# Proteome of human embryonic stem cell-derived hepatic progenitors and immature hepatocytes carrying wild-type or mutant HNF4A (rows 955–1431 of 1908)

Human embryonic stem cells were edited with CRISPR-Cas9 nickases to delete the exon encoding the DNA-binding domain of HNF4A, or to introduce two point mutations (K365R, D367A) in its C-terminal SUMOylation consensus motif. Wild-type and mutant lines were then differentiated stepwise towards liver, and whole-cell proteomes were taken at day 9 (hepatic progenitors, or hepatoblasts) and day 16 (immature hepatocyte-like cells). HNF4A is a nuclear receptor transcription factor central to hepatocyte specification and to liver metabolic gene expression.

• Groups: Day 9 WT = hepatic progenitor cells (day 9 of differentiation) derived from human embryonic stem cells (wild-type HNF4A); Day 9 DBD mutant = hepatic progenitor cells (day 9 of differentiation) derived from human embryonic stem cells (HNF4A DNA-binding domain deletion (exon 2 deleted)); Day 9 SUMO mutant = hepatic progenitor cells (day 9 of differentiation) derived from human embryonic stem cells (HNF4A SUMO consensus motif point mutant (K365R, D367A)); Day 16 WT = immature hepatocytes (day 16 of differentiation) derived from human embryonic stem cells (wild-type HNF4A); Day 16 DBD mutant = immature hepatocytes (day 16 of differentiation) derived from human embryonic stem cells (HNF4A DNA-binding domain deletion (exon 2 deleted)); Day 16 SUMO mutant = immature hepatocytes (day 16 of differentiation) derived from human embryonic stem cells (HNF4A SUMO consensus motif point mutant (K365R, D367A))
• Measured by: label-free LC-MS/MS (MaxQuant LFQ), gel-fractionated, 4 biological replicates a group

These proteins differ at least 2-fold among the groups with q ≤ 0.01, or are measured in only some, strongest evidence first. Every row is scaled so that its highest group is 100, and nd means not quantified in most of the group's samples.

gene,Day 9 WT,Day 9 DBD mutant,Day 9 SUMO mutant,Day 16 WT,Day 16 DBD mutant,Day 16 SUMO mutant
PCYT2,75,36,100,38,31,37
TUBB,57,100,63,32,62,52
RTRAF,80,100,91,32,64,55
TPR,50,68,50,100,75,87
RAB25,46,56,77,96,52,100
MSRB2,32,nd,nd,100,46,91
MAL2,28,32,36,50,100,53
STOML2,65,42,61,100,53,69
MCMBP,40,100,31,49,87,51
HNRNPA0,87,95,100,41,44,67
SRM,100,88,99,42,63,49
MAP1LC3B/MAP1LC3B2,40,27,nd,37,100,49
FLVCR1,100,55,48,63,45,33
SH3BGRL,59,100,49,36,65,57
PCNA,98,100,78,58,76,41
PMPCA,100,49,74,99,45,85
S100A13,76,54,100,64,36,71
PPM1H,94,69,100,27,26,30
SIN3A,61,100,62,35,35,26
GFUS,71,100,73,42,85,61
HNRNPA2B1,100,79,78,55,43,76
PHB2,45,46,32,100,73,37
SPR,36,70,71,100,54,77
ISG15,33,45,43,63,59,100
SNAP23,53,34,31,100,56,54
IQGAP2,75,46,100,67,45,65
ATR,nd,nd,29,100,93,99
ATP6V1A,67,46,52,100,63,72
HPF1,88,100,61,35,57,36
GRPEL1,78,38,70,100,53,72
BUB3,66,100,76,48,66,55
RALGAPB,63,100,87,23,66,61
CTTN,46,55,53,83,76,100
NIPSNAP1,70,57,75,100,46,95
NUCKS1,36,65,24,49,100,56
GPT2,40,53,48,100,35,60
LSR,38,56,30,100,65,87
AKR1B1,63,97,78,48,100,62
SLC38A10,82,27,70,100,69,62
PFDN2,68,58,30,48,100,67
IQGAP1,60,73,73,40,100,62
IRS2,nd,nd,nd,17,100,21
ATPAF2,nd,nd,21,100,28,nd
CPPED1,79,35,71,100,42,63
SLC25A24,38,43,43,100,75,70
CD59,21,29,nd,91,100,74
VAMP3,44,41,46,100,69,87
SLC25A4,43,38,42,100,66,93
HIBCH,100,73,93,98,44,89
RAB43,100,44,85,77,49,74
TUFM,60,55,45,84,100,87
LAGE3,49,100,56,29,79,59
MT-CYB,nd,nd,17,100,25,22
UBE2M,70,100,82,38,87,64
FUCA2,29,24,nd,100,27,92
GART,78,100,79,43,76,57
PSME3IP1,57,100,32,28,61,32
WDR82,44,100,61,33,61,47
PPIP5K2,40,100,24,nd,28,22
PGM2,48,69,52,100,85,89
EMC1,51,64,42,68,100,26
ARL15,38,nd,41,46,nd,100
COPS7B,89,100,91,40,74,56
INSR,nd,nd,nd,100,26,65
BAG3,75,32,49,82,92,100
NUP210,100,61,96,68,46,33
NDRG1,33,58,100,45,30,48
PIR,69,63,89,43,100,38
ERLIN2,85,61,100,40,66,38
MTX1,72,47,69,89,40,100
VAPA,37,58,52,100,75,60
U2SURP,100,72,58,33,22,36
MESD,100,53,83,52,41,51
CMPK1,100,47,81,92,66,83
ROCK2,39,52,56,73,100,87
SEPTIN10,88,89,100,51,24,73
RPA2,58,100,66,39,63,50
MFF,69,69,100,58,34,68
EBP,100,30,86,97,44,42
NCL,78,100,86,46,55,60
ISOC2,59,34,55,100,44,79
TLN1,85,47,68,100,78,85
TMEM41A,71,18,100,36,nd,21
HDAC6,84,100,98,30,35,nd
RPP30,67,100,70,40,54,56
SFXN5,nd,nd,26,100,nd,49
NUDT16,86,83,100,44,59,45
CHP1,48,47,46,83,100,92
ARHGDIA,48,72,60,47,100,67
DNAJC3,100,35,85,39,51,52
DUSP23,50,100,63,33,55,38
FAM162A,60,38,53,100,46,63
RBM47,100,67,93,40,40,34
LAMTOR5,22,23,20,100,49,66
CYFIP1,87,100,49,25,40,40
HMGA2,13,100,35,nd,69,27
GOLGA7,51,60,38,100,71,87
HTATIP2,61,41,59,100,58,80
KDM3B,63,100,60,24,51,36
DUSP3,73,45,74,84,100,92
HNRNPA1,100,88,91,53,47,72
C11orf54,50,40,46,100,41,52
HNRNPL,55,100,63,42,53,62
SUMO2,29,92,20,60,100,50
PLS1,27,100,38,nd,37,nd
UBXN4,53,26,44,100,38,74
HACL1,62,34,49,100,36,64
NOMO2/NOMO3,100,86,70,79,52,40
SNTB1,30,48,39,100,52,53
CIB1,45,46,29,78,59,100
ASF1A,47,100,55,36,73,35
NAGK,77,100,77,48,91,76
LSM3,62,74,36,63,100,80
TMX2,71,43,72,100,76,42
RAB39A,48,42,46,75,80,100
RBX1,67,100,93,36,61,58
MMUT,66,29,48,100,24,63
RPS17,83,67,100,37,40,48
CAP2,87,100,100,36,77,35
METAP2,72,100,74,40,56,46
GMDS,96,89,100,45,43,50
SARM1,nd,nd,28,57,nd,100
GALT,96,34,72,100,32,65
PRDX6,35,55,69,63,100,33
TPM3,59,62,42,79,72,100
STIM1,76,38,75,100,29,69
YBX3,31,46,30,45,100,53
SLC44A1,91,100,100,63,38,58
PDHX,55,31,38,100,61,70
MAGOHB,47,100,64,48,100,58
YWHAZ,66,79,61,47,100,82
GALC,nd,35,nd,82,58,100
ACBD3,100,47,73,58,43,48
LBR,35,69,47,67,100,44
FABP5,50,93,55,72,100,86
ZNF428,31,29,nd,38,39,100
TRIP10,100,42,77,86,67,80
MCM6,82,100,52,32,61,25
SRSF7,100,86,91,37,42,48
PPP4R2,37,100,62,34,41,31
KMT2D,64,56,38,100,26,39
UTRN,93,58,100,55,60,50
RPS6KA3,60,35,54,100,66,81
CTSH,36,56,33,82,48,100
INTS1,47,100,51,34,46,56
PBDC1,91,96,100,38,48,38
POLR2K,51,100,72,29,42,35
ANXA11,55,67,49,100,73,96
MLEC,43,35,49,100,45,43
CRKL,82,100,81,48,59,52
RTCB,79,100,90,43,74,73
P3H1,88,65,100,87,42,67
MBOAT7,29,51,42,76,100,49
BCAT1,36,59,43,49,100,41
DNAJC5,36,42,40,100,41,83
CDK5,65,100,76,37,43,59
IDH3B,76,42,77,100,70,86
FAM3C,100,49,78,59,50,28
MAPK3,91,87,100,44,72,57
EIF6,40,37,60,83,100,49
CDK1,96,45,56,53,100,39
NUDC,61,65,59,45,100,50
TMEM63A,25,35,24,100,22,49
SCRIB,44,90,49,63,100,79
SIGMAR1,51,37,38,100,70,86
PLIN3,46,62,50,70,100,74
HMGB3,50,100,47,44,63,62
ROR2,nd,100,nd,22,nd,nd
VCL,72,92,42,65,100,77
FLRT3,51,100,58,47,84,81
C5orf22,37,100,47,27,nd,37
PDZK1/PDZK1P1,86,nd,79,100,nd,42
KGD4,69,36,75,100,46,67
SRSF5,77,79,100,32,40,nd
ADSS2,48,100,46,26,81,57
HMOX2,90,41,73,100,67,77
RAP2B,31,58,39,98,67,100
TOM1,57,43,50,93,51,100
TECR,100,49,98,72,62,45
LMCD1,nd,nd,nd,31,27,100
AK1,44,92,56,53,100,77
ABCB7,62,43,61,100,54,74
CMBL,71,43,100,39,46,56
SLC25A1,93,56,100,79,46,76
GGCX,86,48,100,82,44,55
RAB14,58,49,60,100,89,95
UBL7,100,83,86,34,37,37
VWA5A,45,100,51,59,89,82
ABHD14B,41,46,63,100,80,98
PFDN5,72,70,37,52,100,68
TMSB4X,26,35,45,53,81,100
HDDC2,43,80,57,42,100,49
HNRNPU,60,100,67,46,50,63
COPS2,71,100,71,35,84,48
KIF5B,40,100,51,38,98,54
TP53I11,32,100,42,43,66,44
UBFD1,97,86,100,37,69,51
GLRX3,57,86,67,50,100,48
PTPA,76,96,100,47,79,58
HMBS,54,100,72,47,81,43
TMED7/TICAM2,43,32,48,100,70,27
NDUFS3,76,35,50,100,44,58
NDUFA5,53,38,48,100,45,73
SEC24C,100,76,57,36,33,37
SLC25A11,45,46,63,100,45,66
CPQ,nd,nd,nd,100,28,77
GSTO1,74,85,83,47,100,62
PSEN1,39,60,43,100,62,75
GSTM1,70,100,67,29,45,43
COPS4,79,100,82,44,72,58
RPRD1A,50,100,55,nd,44,31
ARID1B,35,100,45,41,28,43
TBC1D9B,65,100,93,66,36,31
APOO,53,43,54,100,60,77
COPS5,75,100,94,45,78,56
SET,57,100,54,46,72,54
MAPK1,91,50,79,100,79,75
PSME3,83,100,73,47,65,49
COPS6,89,100,88,39,72,50
HNRNPH3,100,93,82,45,57,59
BCL2L13,33,nd,nd,100,40,61
NARS1,51,66,67,47,100,64
FKBP5,34,84,39,60,100,64
SMAP,49,69,36,54,100,99
CCDC47,100,63,89,64,50,47
NDUFS8,62,36,46,100,40,58
TPMT,73,91,100,30,43,42
LMAN2,77,45,65,100,60,74
MMAB,86,25,76,100,38,40
XPO7,75,100,82,47,81,64
COPG2,83,100,85,43,58,72
MYL4,nd,37,28,21,100,48
STARD10,100,42,85,36,nd,50
NUMA1,61,100,39,38,43,53
H2AZ2/H2AZ1,35,100,55,27,33,32
LYPLAL1,41,44,39,90,100,32
DLGAP4,69,100,75,46,57,68
NIPSNAP2,60,38,42,88,55,100
TRIP11,78,34,83,100,90,67
CD47,16,nd,nd,67,100,43
GALK1,100,29,69,61,32,46
NIPSNAP3A,53,33,49,100,61,64
PSMD10,71,100,76,40,71,56
SMARCA5,49,100,23,nd,39,nd
ANO6,64,48,45,100,77,92
PA2G4,49,44,44,71,100,68
RAB8A,40,55,56,100,77,88
PLXNA1,42,57,45,80,59,100
IFT27,74,97,100,42,46,48
CCND2,28,100,49,nd,nd,nd
B4GALT1,81,42,100,43,nd,39
ATP6V1E1,68,35,48,100,57,72
UBA2,56,93,58,49,100,66
HNRNPUL2,55,57,47,72,58,100
NFU1,75,35,51,100,54,81
HMGA1,36,100,75,43,81,58
RBMX/RBMXL1,100,93,77,46,40,68
BLVRA,48,97,59,42,100,71
CLYBL,72,40,66,100,57,83
GOLIM4,91,47,100,45,35,34
LMF2,97,43,100,97,90,70
STT3A,40,44,46,100,93,47
SLC37A3,22,42,28,100,nd,61
TUBB6,59,73,79,33,100,67
GORASP2,58,18,45,99,85,100
SLC25A6,80,44,72,100,81,79
SUMO1,38,58,26,68,100,75
XPO4,35,100,30,nd,11,nd
SMARCB1,48,100,56,30,48,52
RTF1,46,100,74,38,53,52
NIBAN1,nd,nd,nd,nd,100,30
HARS2,33,26,30,100,54,75
RAB3D,100,38,82,77,43,50
LYPLA2,72,100,94,46,70,57
UQCRFS1/UQCRFS1P1,67,41,75,100,51,76
TPD52,38,36,46,63,100,42
VDAC3,70,34,49,100,35,44
PRXL2B,37,100,48,43,62,52
EXOC4,37,100,78,42,79,99
RFK,84,38,100,74,100,68
MPZL1,56,39,51,100,64,86
UBQLN2,77,100,63,46,92,62
PFKL,71,94,100,47,72,67
PRMT1,54,100,79,49,80,58
STX8,21,36,nd,100,32,40
CERS2,84,44,77,100,60,57
PXDN,87,56,54,84,47,100
ALCAM,76,88,40,58,100,85
TIMM9,48,33,42,100,79,84
SPAG7,68,100,69,30,59,50
SLC46A1,37,37,36,100,64,70
TM9SF4,65,46,100,65,41,55
BID,42,100,42,50,65,60
GPD1L,nd,29,nd,nd,100,27
KRT8,41,29,67,55,100,55
CDH1,42,nd,nd,100,31,76
RABL6,35,100,52,nd,82,49
IER3IP1,59,33,44,90,59,100
LPCAT1,100,57,73,91,46,91
TIMM44,70,45,72,100,63,81
SRP19,87,81,71,29,100,44
SQSTM1,53,41,68,58,100,53
DOP1B,53,nd,35,54,34,100
TEX264,100,41,76,82,47,69
CLDN6,91,70,54,92,49,100
NDUFB9,62,37,61,100,37,41
MAGED2,88,67,84,46,100,84
CCDC6,46,55,35,62,100,62
NDUFA2,100,52,69,61,34,50
CYRIB,46,72,54,56,100,76
PTTG1IP,34,nd,32,84,61,100
TPT1,41,41,46,51,100,43
RPL19,84,70,100,37,42,33
NRM,30,34,27,55,38,100
EIF3I,93,82,100,49,81,59
MAIP1,67,36,41,100,50,76
E7EX87,69,47,56,100,47,72
TMTC3,63,94,90,72,100,38
EIF5,97,86,100,49,51,62
NT5DC1,23,35,25,39,100,38
NELFA,39,100,48,32,52,34
GOT1,78,69,80,50,100,57
COA3,100,57,77,60,41,59
HIBADH,56,45,68,100,48,82
SUB1,42,100,53,36,78,48
KANK4,100,nd,29,nd,nd,nd
PCDH7,100,nd,27,85,nd,69
GOLT1B,50,48,57,100,92,68
ERGIC1,57,44,70,100,47,80
GOLPH3,100,46,82,42,nd,32
SDHB,81,38,55,100,nd,57
NEDD8,52,99,65,37,100,57
DNAJC8,68,100,71,45,75,53
PFN2,55,91,60,48,100,79
ACE,100,nd,80,31,nd,nd
APPL1,48,72,52,92,91,100
DDX1,71,100,84,43,81,65
PSMB1,73,100,86,49,71,56
STT3B,44,63,49,98,100,49
PALLD,61,38,51,55,96,100
MTREX,47,100,38,25,25,22
EPS8L1,nd,nd,nd,94,37,100
RNF185,100,41,42,57,39,42
H3BN98,79,64,100,59,41,58
UQCRQ,69,47,65,100,54,74
TBCA,100,42,47,58,62,50
FLOT1,40,39,39,100,58,73
NDUFS2,74,38,44,100,50,79
S100A10,45,48,52,93,65,100
RPS8,98,68,100,36,41,36
SRSF1,100,68,86,43,33,45
ACTL6A,47,90,43,66,100,78
TBCC,56,100,69,42,48,52
MED23,77,100,55,30,nd,nd
THYN1,40,100,51,41,58,43
UBA6,46,100,49,35,59,38
UBA5,74,100,79,48,65,41
ANKS1A,69,100,69,nd,34,44
PFDN4,51,53,24,52,100,70
NDUFA12,95,60,94,100,39,69
SLC25A13,82,49,62,100,53,74
SLC27A2,78,44,33,100,nd,nd
PSMB7,84,100,92,50,77,64
CASP3,100,83,81,49,51,55
ARPC5,48,59,48,83,96,100
APMAP,49,47,41,100,73,97
UQCRB,60,37,42,100,60,66
SEPTIN8,49,69,58,72,42,100
SEC23IP,100,70,53,59,43,58
FDXR,34,42,36,61,100,72
NUP155,84,100,62,46,32,61
OTUB1,80,100,79,49,77,60
TXNDC12,60,68,43,93,100,88
FKBP1A,40,56,36,47,100,65
REXO2,44,79,47,70,100,70
TCEA1,47,86,61,53,100,62
ZPR1,63,100,72,50,96,47
ALYREF,74,100,98,42,60,69
PLXNB1,47,43,30,100,39,70
CLN5,36,nd,nd,100,53,99
HSD17B10,64,35,47,100,47,61
VARS1,79,100,64,30,59,41
SEPHS1,62,100,68,43,73,56
TOMM34,47,100,60,nd,45,39
AP3B1,96,100,74,36,56,55
S100A16,52,43,58,100,65,76
EMC7,35,52,39,55,100,34
PTPN13,49,100,82,41,89,56
SPINT2,91,41,75,100,45,79
MRPL49,78,46,50,100,60,86
MTRES1,60,39,64,100,44,68
SCO2,52,nd,37,100,41,nd
SMPD1,nd,nd,nd,83,34,100
RPN1,44,48,49,100,72,54
RBPMS,59,28,nd,78,100,79
LRRC1,87,46,100,68,51,54
PPM1G,60,100,54,46,68,51
NAA50,83,100,82,45,77,60
FMNL2,29,100,nd,nd,nd,nd
UBA3,54,100,60,57,68,43
SLC16A2,100,nd,42,30,nd,nd
PHPT1,39,65,37,44,100,62
CNPY2,77,44,42,100,64,72
TMBIM6,69,44,94,100,46,47
RHOB,78,100,50,56,36,63
RABAC1,100,32,59,63,39,40
GTF2F2,47,100,59,nd,51,35
LSM8,46,84,47,64,100,76
TUBB2A,47,100,68,39,50,55
ABHD16A,65,97,100,55,34,66
CXADR,46,49,36,100,69,66
SNRPB2,100,97,76,47,64,71
WFS1,79,41,92,100,67,54
MYADM,48,50,40,74,100,86
EPB41L3,77,92,68,33,100,74
LRRC40,62,100,69,42,61,51
SAMHD1,96,100,61,41,51,27
SRSF3,100,88,77,43,65,73
NEK9,100,86,95,nd,40,51
PTPN11,44,74,50,76,100,80
GALNS,40,53,27,100,58,66
ACSF3,53,35,44,100,44,96
NECTIN2,77,50,48,100,61,82
IMPA2,59,39,45,100,nd,61
OXCT1,51,48,53,76,95,100
PCBP2,75,100,76,42,58,52
DIAPH1,92,42,87,100,63,86
MAVS,70,64,69,100,46,94
EXOC7,51,100,71,46,62,100
MPDZ,nd,nd,nd,94,49,100
UBXN7,58,100,61,49,71,59
SRSF2,100,54,74,52,33,40
SLC12A7,56,35,61,100,60,56
SLC6A8,nd,nd,34,41,100,40
ISOC1,89,100,85,67,62,43
FBXO2,80,nd,100,46,44,64
CMTM6,100,46,84,88,78,61
SELENOK,100,61,64,37,37,45
MTR,45,100,43,nd,nd,nd
VPS25,100,99,94,49,92,59
DTD1,63,93,55,35,100,49
LNPEP,58,100,66,78,47,46
MTHFD2,nd,nd,nd,62,100,41
PSPH,61,47,72,90,100,40
RAB1B,84,49,75,100,75,87
MTCH1,77,49,67,100,54,46
GSR,46,59,76,66,100,74
AP3D1,61,67,100,47,74,53
LDAH,71,46,62,100,47,87
CNDP2,59,100,70,47,74,54
TTLL12,64,100,56,46,81,52
SNF8,89,100,87,46,79,65
PSMA3,97,100,82,50,80,66
EIF3D,79,79,100,50,82,57
MRPL4,100,56,72,82,49,80
SDF4,72,58,81,88,38,100
KLC4,100,43,78,nd,nd,34
CALR,100,55,87,89,49,76
DCXR,56,36,48,100,64,40
CDK2,100,43,90,48,56,44
TSNAX,73,100,85,38,79,40
MPDU1,57,41,56,100,57,45
CRACD,47,100,46,65,40,41
SCAMP3,63,44,52,100,66,63
NUDT3,79,100,69,40,61,48
HEPH,28,nd,nd,100,nd,54
ADISSP,60,100,61,40,62,43
GOLGA5,100,41,71,76,47,64
LMBRD1,nd,nd,nd,100,42,65
RPL36AL/RPL36A,83,45,100,nd,28,53
RPLP2,58,42,43,56,100,50
TSN,59,100,75,49,86,54
MRPL41,77,51,49,100,57,73
CSNK2B,36,100,51,26,58,37
AKR1C3,nd,nd,30,nd,100,nd
CAPNS1,52,63,49,68,84,100
CYC1,60,42,58,100,49,59